Metabolites in embryos of barley line HOR 4710 from control, drought and heat-grown mother plants, dry and during imbibition

Plants of the semi-dwarf malting barley breeding line HOR 4710 were grown in a greenhouse until flowering. A week later the mother plants were moved to control conditions (22/18 °C, regular watering), elevated temperature (28/25 °C) or drought (16% field capacity) for the rest of seed filling. After harvest and eight weeks of after-ripening, embryos were dissected from dry seeds or from seeds imbibed in water for 5 or 12 hours. Small polar metabolites were profiled by GC-MS.

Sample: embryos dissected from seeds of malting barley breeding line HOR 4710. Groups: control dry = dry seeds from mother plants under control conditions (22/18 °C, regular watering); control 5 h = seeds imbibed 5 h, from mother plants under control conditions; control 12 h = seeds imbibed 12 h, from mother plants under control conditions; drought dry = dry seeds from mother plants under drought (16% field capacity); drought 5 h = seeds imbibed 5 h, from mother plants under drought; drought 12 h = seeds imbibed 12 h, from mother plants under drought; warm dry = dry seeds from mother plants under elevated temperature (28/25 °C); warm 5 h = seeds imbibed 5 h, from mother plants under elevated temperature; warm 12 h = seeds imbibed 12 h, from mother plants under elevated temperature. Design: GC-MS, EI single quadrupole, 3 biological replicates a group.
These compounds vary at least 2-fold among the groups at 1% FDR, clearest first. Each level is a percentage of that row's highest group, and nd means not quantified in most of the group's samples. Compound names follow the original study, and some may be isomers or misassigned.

| compound | control dry | control 5 h | control 12 h | drought dry | drought 5 h | drought 12 h | warm dry | warm 5 h | warm 12 h |
| --- | --- | --- | --- | --- | --- | --- | --- | --- | --- |
| Raffinose | 95 | 58 | 22 | 100 | 77 | 13 | 79 | 88 | 21 |
| Methionine | 7 | 45 | 96 | 29 | 80 | 100 | 19 | 69 | 72 |
| Xylose | 9 | 38 | 56 | 11 | 28 | 36 | 8 | 50 | 100 |
| Serine | 9 | 37 | 75 | 17 | 59 | 100 | 10 | 73 | 94 |
| Glycine | 100 | 81 | 50 | 88 | 94 | 37 | 97 | 94 | 42 |
| Pyruvic acid | 12 | 33 | 100 | 16 | 40 | 77 | 18 | 39 | 57 |
| Sorbitol | 100 | 70 | 60 | 57 | 23 | 12 | 75 | 26 | 28 |
| Aspartic acid | 23 | 42 | 72 | 23 | 41 | 95 | 24 | 44 | 100 |
| 2,4-Dihydroxybutanoic acid | 44 | 19 | 21 | 100 | 68 | 36 | 37 | 28 | 18 |
| Gluconic acid | 100 | 30 | 28 | 80 | 18 | 16 | 76 | 13 | 15 |
| Threonic acid | 55 | 22 | 32 | 100 | 46 | 49 | 54 | 28 | 34 |
| Glutamine | 17 | 36 | 64 | 23 | 63 | 94 | 23 | 41 | 100 |
| Fumaric acid | 29 | 44 | 61 | 82 | 100 | 87 | 28 | 47 | 59 |
| Tryptophan | 75 | 52 | 50 | 24 | 20 | 26 | 57 | 100 | 60 |
| Sucrose 6'-phosphate | 100 | 38 | 41 | 66 | 28 | 36 | 87 | 38 | 48 |
| Erythronic acid | 42 | 42 | 58 | 100 | 84 | 76 | 45 | 52 | 50 |
| Glyceric acid | 36 | 53 | 57 | 100 | 99 | 72 | 34 | 35 | 44 |
| Galactinol | 54 | 36 | 45 | 64 | 49 | 48 | 100 | 97 | 90 |
| Malic acid | 36 | 53 | 75 | 73 | 100 | 87 | 34 | 63 | 56 |
| Glutamic acid | 100 | 48 | 77 | 88 | 51 | 68 | 90 | 85 | 93 |
| Phenylalanine | 54 | 50 | 61 | 100 | 87 | 92 | 40 | 48 | 53 |
| Threonine | 42 | 54 | 93 | 46 | 78 | 100 | 56 | 94 | 97 |
| scyllo-Inositol | 50 | 43 | 63 | 66 | 58 | 91 | 71 | 65 | 100 |
| Isoleucine | 54 | 53 | 48 | 95 | 100 | 58 | 73 | 55 | 50 |
| Malonic acid | 51 | 43 | 89 | 100 | 74 | 81 | 42 | 52 | 56 |

Raffinose falls steeply by 12 hours of imbibition in embryos from all three mother-plant conditions, while methionine, serine, aspartate, glutamine and pyruvate rise, which fits the use of stored raffinose-family sugars and the restart of amino acid metabolism as germination begins. Dry embryos from drought-grown mother plants have the highest levels of several small organic acids, including threonic, erythronic, glyceric, malonic and 2,4-dihydroxybutanoic acids, along with phenylalanine, and fumaric and malic acids peak after 5 hours of imbibition in these embryos. Galactinol is highest in embryos from mother plants grown at elevated temperature, at all three time points.